Title: Proteins in serum-free conditioned medium of human KRAS-mutant colorectal, lung and pancreatic cancer cell lines and cancer-associated fibroblasts [1-102 of 613]

Cells were grown to partial confluence, washed, and kept for 24 hours in serum-free medium. The filtered conditioned medium was then analysed to capture the proteins each cell type releases. Each cancer group pools KRAS-mutant cell lines from one tissue of origin. The fibroblast group pools colorectal and lung cancer-associated fibroblasts with pancreatic stellate cells, which are the fibroblast-like precursors of many pancreatic CAFs.

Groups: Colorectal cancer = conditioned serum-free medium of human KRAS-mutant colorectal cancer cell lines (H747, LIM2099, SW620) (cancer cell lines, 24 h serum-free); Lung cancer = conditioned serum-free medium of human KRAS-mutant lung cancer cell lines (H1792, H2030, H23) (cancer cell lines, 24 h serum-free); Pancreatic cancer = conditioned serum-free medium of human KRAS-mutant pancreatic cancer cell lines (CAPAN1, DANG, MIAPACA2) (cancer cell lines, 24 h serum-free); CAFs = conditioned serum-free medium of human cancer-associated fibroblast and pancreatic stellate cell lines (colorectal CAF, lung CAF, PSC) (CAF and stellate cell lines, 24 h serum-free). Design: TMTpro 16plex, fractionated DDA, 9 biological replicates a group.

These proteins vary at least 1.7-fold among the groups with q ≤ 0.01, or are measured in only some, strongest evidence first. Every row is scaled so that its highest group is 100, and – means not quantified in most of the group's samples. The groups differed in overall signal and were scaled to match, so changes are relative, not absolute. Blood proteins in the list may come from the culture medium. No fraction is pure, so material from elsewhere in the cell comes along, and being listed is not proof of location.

{"gene": "FSTL1", "name": "Follistatin-related protein 1", "Colorectal cancer": 8, "Lung cancer": 9, "Pancreatic cancer": 7, "CAFs": 100}
{"gene": "COL3A1", "name": "Collagen alpha-1(III) chain", "Colorectal cancer": 8, "Lung cancer": 7, "Pancreatic cancer": 6, "CAFs": 100}
{"gene": "THBS2", "name": "Thrombospondin-2", "Colorectal cancer": 10, "Lung cancer": 10, "Pancreatic cancer": 9, "CAFs": 100}
{"gene": "COL1A1", "name": "Collagen alpha-1(I) chain", "Colorectal cancer": 8, "Lung cancer": 10, "Pancreatic cancer": 7, "CAFs": 100}
{"gene": "OLFML3", "name": "Olfactomedin-like protein 3", "Colorectal cancer": 14, "Lung cancer": 13, "Pancreatic cancer": 10, "CAFs": 100}
{"gene": "PAMR1", "name": "Inactive serine protease PAMR1", "Colorectal cancer": 13, "Lung cancer": 14, "Pancreatic cancer": 10, "CAFs": 100}
{"gene": "COL1A2", "name": "Collagen alpha-2(I) chain", "Colorectal cancer": 14, "Lung cancer": 12, "Pancreatic cancer": 11, "CAFs": 100}
{"gene": "FBN1", "name": "Fibrillin-1", "Colorectal cancer": 12, "Lung cancer": 12, "Pancreatic cancer": 9, "CAFs": 100}
{"gene": "IGFBP7", "name": "Insulin-like growth factor-binding protein 7", "Colorectal cancer": 12, "Lung cancer": 11, "Pancreatic cancer": 8, "CAFs": 100}
{"gene": "EMILIN1", "name": "EMILIN-1", "Colorectal cancer": 22, "Lung cancer": 18, "Pancreatic cancer": 17, "CAFs": 100}
{"gene": "TAGLN", "name": "Transgelin", "Colorectal cancer": 16, "Lung cancer": 13, "Pancreatic cancer": 12, "CAFs": 100}
{"gene": "DCN", "name": "Decorin", "Colorectal cancer": 5, "Lung cancer": 5, "Pancreatic cancer": 4, "CAFs": 100}
{"gene": "RCN3", "name": "Reticulocalbin-3", "Colorectal cancer": 24, "Lung cancer": 20, "Pancreatic cancer": 17, "CAFs": 100}
{"gene": "CD248", "name": "Endosialin", "Colorectal cancer": 12, "Lung cancer": 12, "Pancreatic cancer": 10, "CAFs": 100}
{"gene": "FBN2", "name": "Fibrillin-2", "Colorectal cancer": 9, "Lung cancer": 8, "Pancreatic cancer": 8, "CAFs": 100}
{"gene": "DKK3", "name": "Dickkopf-related protein 3", "Colorectal cancer": 16, "Lung cancer": 17, "Pancreatic cancer": 13, "CAFs": 100}
{"gene": "TPM1", "name": "Tropomyosin alpha-1 chain", "Colorectal cancer": 19, "Lung cancer": 29, "Pancreatic cancer": 12, "CAFs": 100}
{"gene": "SPARC", "name": "SPARC", "Colorectal cancer": 15, "Lung cancer": 15, "Pancreatic cancer": 13, "CAFs": 100}
{"gene": "CALU", "name": "Calumenin", "Colorectal cancer": 25, "Lung cancer": 22, "Pancreatic cancer": 19, "CAFs": 100}
{"gene": "EFEMP2", "name": "EGF-containing fibulin-like extracellular matrix protein 2", "Colorectal cancer": 23, "Lung cancer": 21, "Pancreatic cancer": 20, "CAFs": 100}
{"gene": "COL4A2", "name": "Collagen alpha-2(IV) chain", "Colorectal cancer": 17, "Lung cancer": 16, "Pancreatic cancer": 15, "CAFs": 100}
{"gene": "NEXN", "name": "Nexilin", "Colorectal cancer": 15, "Lung cancer": 25, "Pancreatic cancer": 13, "CAFs": 100}
{"gene": "LUM", "name": "Lumican", "Colorectal cancer": 10, "Lung cancer": 10, "Pancreatic cancer": 9, "CAFs": 100}
{"gene": "CALD1", "name": "Caldesmon", "Colorectal cancer": 15, "Lung cancer": 17, "Pancreatic cancer": 11, "CAFs": 100}
{"gene": "BASP1", "name": "Brain acid soluble protein 1", "Colorectal cancer": 17, "Lung cancer": 85, "Pancreatic cancer": 12, "CAFs": 100}
{"gene": "PCOLCE", "name": "Procollagen C-endopeptidase enhancer 1", "Colorectal cancer": 23, "Lung cancer": 23, "Pancreatic cancer": 17, "CAFs": 100}
{"gene": "COL6A2", "name": "Collagen alpha-2(VI) chain", "Colorectal cancer": 15, "Lung cancer": 17, "Pancreatic cancer": 13, "CAFs": 100}
{"gene": "MASP1", "name": "Mannan-binding lectin serine protease 1", "Colorectal cancer": 9, "Lung cancer": 8, "Pancreatic cancer": 7, "CAFs": 100}
{"gene": "IGFBP5", "name": "Insulin-like growth factor-binding protein 5", "Colorectal cancer": 10, "Lung cancer": 9, "Pancreatic cancer": 7, "CAFs": 100}
{"gene": "PXDN", "name": "Peroxidasin homolog", "Colorectal cancer": 20, "Lung cancer": 46, "Pancreatic cancer": 17, "CAFs": 100}
{"gene": "COL5A2", "name": "Collagen alpha-2(V) chain", "Colorectal cancer": 15, "Lung cancer": 15, "Pancreatic cancer": 13, "CAFs": 100}
{"gene": "COL2A1", "name": "Collagen alpha-1(II) chain", "Colorectal cancer": 16, "Lung cancer": 17, "Pancreatic cancer": 12, "CAFs": 100}
{"gene": "PALLD", "name": "Palladin", "Colorectal cancer": 22, "Lung cancer": 20, "Pancreatic cancer": 20, "CAFs": 100}
{"gene": "VCAN", "name": "Versican core protein", "Colorectal cancer": 21, "Lung cancer": 18, "Pancreatic cancer": 13, "CAFs": 100}
{"gene": "MSLN", "name": "Mesothelin", "Colorectal cancer": 100, "Lung cancer": 19, "Pancreatic cancer": 16, "CAFs": 25}
{"gene": "COL5A1", "name": "Collagen alpha-1(V) chain", "Colorectal cancer": 20, "Lung cancer": 23, "Pancreatic cancer": 18, "CAFs": 100}
{"gene": "LRP1", "name": "Prolow-density lipoprotein receptor-related protein 1", "Colorectal cancer": 24, "Lung cancer": 27, "Pancreatic cancer": 20, "CAFs": 100}
{"gene": "MAP1A", "name": "Microtubule-associated protein 1A", "Colorectal cancer": 34, "Lung cancer": 34, "Pancreatic cancer": 23, "CAFs": 100}
{"gene": "NID2", "name": "Nidogen-2", "Colorectal cancer": 14, "Lung cancer": 16, "Pancreatic cancer": 13, "CAFs": 100}
{"gene": "FBLN5", "name": "Fibulin-5", "Colorectal cancer": 15, "Lung cancer": 15, "Pancreatic cancer": 13, "CAFs": 100}
{"gene": "PTN", "name": "Pleiotrophin", "Colorectal cancer": 14, "Lung cancer": 13, "Pancreatic cancer": 11, "CAFs": 100}
{"gene": "SERPINH1", "name": "Serpin H1", "Colorectal cancer": 24, "Lung cancer": 27, "Pancreatic cancer": 30, "CAFs": 100}
{"gene": "SPON2", "name": "Spondin-2", "Colorectal cancer": 24, "Lung cancer": 22, "Pancreatic cancer": 17, "CAFs": 100}
{"gene": "MYL9", "name": "Myosin regulatory light polypeptide 9", "Colorectal cancer": 35, "Lung cancer": 31, "Pancreatic cancer": 23, "CAFs": 100}
{"gene": "C1S", "name": "Complement C1s subcomponent", "Colorectal cancer": 12, "Lung cancer": 15, "Pancreatic cancer": 10, "CAFs": 100}
{"gene": "GREM1", "name": "Gremlin-1", "Colorectal cancer": 18, "Lung cancer": 17, "Pancreatic cancer": 14, "CAFs": 100}
{"gene": "EFNB2", "name": "Ephrin-B2", "Colorectal cancer": 100, "Lung cancer": 15, "Pancreatic cancer": 25, "CAFs": 29}
{"gene": "TPM4", "name": "Tropomyosin alpha-4 chain", "Colorectal cancer": 42, "Lung cancer": 40, "Pancreatic cancer": 22, "CAFs": 100}
{"gene": "LTBP1", "name": "Latent-transforming growth factor beta-binding protein 1", "Colorectal cancer": 15, "Lung cancer": 16, "Pancreatic cancer": 14, "CAFs": 100}
{"gene": "ITGA5", "name": "Integrin alpha-5", "Colorectal cancer": 33, "Lung cancer": 35, "Pancreatic cancer": 23, "CAFs": 100}
{"gene": "COL8A1", "name": "Collagen alpha-1(VIII) chain", "Colorectal cancer": 33, "Lung cancer": 19, "Pancreatic cancer": 16, "CAFs": 100}
{"gene": "C1R", "name": "Complement C1r subcomponent", "Colorectal cancer": 10, "Lung cancer": 13, "Pancreatic cancer": 9, "CAFs": 100}
{"gene": "VASN", "name": "Vasorin", "Colorectal cancer": 35, "Lung cancer": 29, "Pancreatic cancer": 27, "CAFs": 100}
{"gene": "LOX", "name": "Protein-lysine 6-oxidase", "Colorectal cancer": 27, "Lung cancer": 31, "Pancreatic cancer": 23, "CAFs": 100}
{"gene": "LAMA2", "name": "Laminin subunit alpha-2", "Colorectal cancer": 18, "Lung cancer": 27, "Pancreatic cancer": 15, "CAFs": 100}
{"gene": "MXRA8", "name": "Matrix remodeling-associated protein 8", "Colorectal cancer": 26, "Lung cancer": 32, "Pancreatic cancer": 23, "CAFs": 100}
{"gene": "CPQ", "name": "Carboxypeptidase Q", "Colorectal cancer": 20, "Lung cancer": 17, "Pancreatic cancer": 17, "CAFs": 100}
{"gene": "RCN1", "name": "Reticulocalbin-1", "Colorectal cancer": 70, "Lung cancer": 31, "Pancreatic cancer": 35, "CAFs": 100}
{"gene": "BGN", "name": "Biglycan", "Colorectal cancer": 14, "Lung cancer": 14, "Pancreatic cancer": 12, "CAFs": 100}
{"gene": "POSTN", "name": "Periostin", "Colorectal cancer": 9, "Lung cancer": 11, "Pancreatic cancer": 9, "CAFs": 100}
{"gene": "CCDC80", "name": "Coiled-coil domain-containing protein 80", "Colorectal cancer": 31, "Lung cancer": 44, "Pancreatic cancer": 25, "CAFs": 100}
{"gene": "NPTX1", "name": "Neuronal pentraxin-1", "Colorectal cancer": 18, "Lung cancer": 26, "Pancreatic cancer": 17, "CAFs": 100}
{"gene": "SOD3", "name": "Extracellular superoxide dismutase [Cu-Zn]", "Colorectal cancer": 13, "Lung cancer": 10, "Pancreatic cancer": 10, "CAFs": 100}
{"gene": "FKBP7", "name": "Peptidyl-prolyl cis-trans isomerase FKBP7", "Colorectal cancer": 35, "Lung cancer": 36, "Pancreatic cancer": 31, "CAFs": 100}
{"gene": "PTMA", "name": "Prothymosin alpha", "Colorectal cancer": 100, "Lung cancer": 38, "Pancreatic cancer": 21, "CAFs": 25}
{"gene": "ANXA5", "name": "Annexin A5", "Colorectal cancer": 30, "Lung cancer": 45, "Pancreatic cancer": 34, "CAFs": 100}
{"gene": "FBLN2", "name": "Fibulin-2", "Colorectal cancer": 24, "Lung cancer": 29, "Pancreatic cancer": 20, "CAFs": 100}
{"gene": "ANXA6", "name": "Annexin A6", "Colorectal cancer": 32, "Lung cancer": 35, "Pancreatic cancer": 29, "CAFs": 100}
{"gene": "MMP3", "name": "Stromelysin-1", "Colorectal cancer": 17, "Lung cancer": 17, "Pancreatic cancer": 15, "CAFs": 100}
{"gene": "CKS1B", "name": "Cyclin-dependent kinases regulatory subunit 1", "Colorectal cancer": 100, "Lung cancer": 66, "Pancreatic cancer": 64, "CAFs": 25}
{"gene": "CDH6", "name": "Cadherin-6", "Colorectal cancer": 20, "Lung cancer": 20, "Pancreatic cancer": 17, "CAFs": 100}
{"gene": "RFTN1", "name": "Raftlin", "Colorectal cancer": 28, "Lung cancer": 32, "Pancreatic cancer": 25, "CAFs": 100}
{"gene": "SVEP1", "name": "Sushi, von Willebrand factor type A, EGF and pentraxin domain-containing protein 1", "Colorectal cancer": 17, "Lung cancer": 19, "Pancreatic cancer": 14, "CAFs": 100}
{"gene": "CDH11", "name": "Cadherin-11", "Colorectal cancer": 24, "Lung cancer": 24, "Pancreatic cancer": 18, "CAFs": 100}
{"gene": "COL6A1", "name": "Collagen alpha-1(VI) chain", "Colorectal cancer": 22, "Lung cancer": 20, "Pancreatic cancer": 18, "CAFs": 100}
{"gene": "FKBP9", "name": "Peptidyl-prolyl cis-trans isomerase FKBP9", "Colorectal cancer": 38, "Lung cancer": 31, "Pancreatic cancer": 31, "CAFs": 100}
{"gene": "PDLIM2", "name": "PDZ and LIM domain protein 2", "Colorectal cancer": 45, "Lung cancer": 43, "Pancreatic cancer": 31, "CAFs": 100}
{"gene": "EHD2", "name": "EH domain-containing protein 2", "Colorectal cancer": 33, "Lung cancer": 35, "Pancreatic cancer": 37, "CAFs": 100}
{"gene": "ADAMTS7", "name": "A disintegrin and metalloproteinase with thrombospondin motifs 7", "Colorectal cancer": 31, "Lung cancer": 36, "Pancreatic cancer": 32, "CAFs": 100}
{"gene": "ANXA3", "name": "Annexin A3", "Colorectal cancer": 100, "Lung cancer": 28, "Pancreatic cancer": 33, "CAFs": 42}
{"gene": "MXRA7", "name": "Matrix-remodeling-associated protein 7", "Colorectal cancer": 49, "Lung cancer": 30, "Pancreatic cancer": 24, "CAFs": 100}
{"gene": "KLKB1", "name": "Plasma kallikrein", "Colorectal cancer": 67, "Lung cancer": 64, "Pancreatic cancer": 21, "CAFs": 100}
{"gene": "ADM", "name": "Pro-adrenomedullin", "Colorectal cancer": 48, "Lung cancer": 46, "Pancreatic cancer": 11, "CAFs": 100}
{"gene": "LRRC17", "name": "Leucine-rich repeat-containing protein 17", "Colorectal cancer": 36, "Lung cancer": 28, "Pancreatic cancer": 30, "CAFs": 100}
{"gene": "PTGDS", "name": "Prostaglandin-H2 D-isomerase", "Colorectal cancer": 28, "Lung cancer": 24, "Pancreatic cancer": 25, "CAFs": 100}
{"gene": "LAMA4", "name": "Laminin subunit alpha-4", "Colorectal cancer": 15, "Lung cancer": 14, "Pancreatic cancer": 12, "CAFs": 100}
{"gene": "CD81", "name": "CD81 antigen", "Colorectal cancer": 49, "Lung cancer": 48, "Pancreatic cancer": 35, "CAFs": 100}
{"gene": "PCOLCE2", "name": "Procollagen C-endopeptidase enhancer 2", "Colorectal cancer": 42, "Lung cancer": 100, "Pancreatic cancer": 44, "CAFs": 50}
{"gene": "UCHL1", "name": "Ubiquitin carboxyl-terminal hydrolase isozyme L1", "Colorectal cancer": 38, "Lung cancer": 88, "Pancreatic cancer": 29, "CAFs": 100}
{"gene": "CCL2", "name": "C-C motif chemokine 2", "Colorectal cancer": 36, "Lung cancer": 100, "Pancreatic cancer": 20, "CAFs": 54}
{"gene": "COL4A1", "name": "Collagen alpha-1(IV) chain", "Colorectal cancer": 32, "Lung cancer": 33, "Pancreatic cancer": 27, "CAFs": 100}
{"gene": "MFGE8", "name": "Lactadherin", "Colorectal cancer": 25, "Lung cancer": 21, "Pancreatic cancer": 20, "CAFs": 100}
{"gene": "ATP2B4", "name": "Plasma membrane calcium-transporting ATPase 4", "Colorectal cancer": 36, "Lung cancer": 38, "Pancreatic cancer": 35, "CAFs": 100}
{"gene": "THY1", "name": "Thy-1 membrane glycoprotein", "Colorectal cancer": 36, "Lung cancer": 37, "Pancreatic cancer": 34, "CAFs": 100}
{"gene": "STC2", "name": "Stanniocalcin-2", "Colorectal cancer": 35, "Lung cancer": 50, "Pancreatic cancer": 19, "CAFs": 100}
{"gene": "MAP1B", "name": "Microtubule-associated protein 1B", "Colorectal cancer": 48, "Lung cancer": 80, "Pancreatic cancer": 29, "CAFs": 100}
{"gene": "DES", "name": "Desmin", "Colorectal cancer": 23, "Lung cancer": 52, "Pancreatic cancer": 23, "CAFs": 100}
{"gene": "FBLN1", "name": "Fibulin-1", "Colorectal cancer": 18, "Lung cancer": 24, "Pancreatic cancer": 18, "CAFs": 100}
{"gene": "SERPING1", "name": "Plasma protease C1 inhibitor", "Colorectal cancer": 23, "Lung cancer": 42, "Pancreatic cancer": 21, "CAFs": 100}
{"gene": "FST", "name": "Follistatin", "Colorectal cancer": 19, "Lung cancer": 18, "Pancreatic cancer": 14, "CAFs": 100}
{"gene": "SGTB", "name": "Small glutamine-rich tetratricopeptide repeat-containing protein beta", "Colorectal cancer": 32, "Lung cancer": 51, "Pancreatic cancer": 24, "CAFs": 100}
{"gene": "COL6A3", "name": "Collagen alpha-3(VI) chain", "Colorectal cancer": 30, "Lung cancer": 27, "Pancreatic cancer": 26, "CAFs": 100}

The proteins peaking most sharply in fibroblast medium are classic extracellular matrix and matricellular components: fibrillar collagens I and III, collagens IV and VI, fibrillins, decorin, lumican, SPARC, thrombospondin-2 and follistatin-related protein 1. They sit alongside contractile myofibroblast proteins such as transgelin, caldesmon and tropomyosin alpha-1. Each group combines three distinct cell lines, and its nine replicates are repeat runs of those three lines across three TMT batches. Differences among the three cancer groups may therefore reflect individual lines more than tissue of origin. Conditioned medium also carries intracellular proteins released by leakage or cell turnover.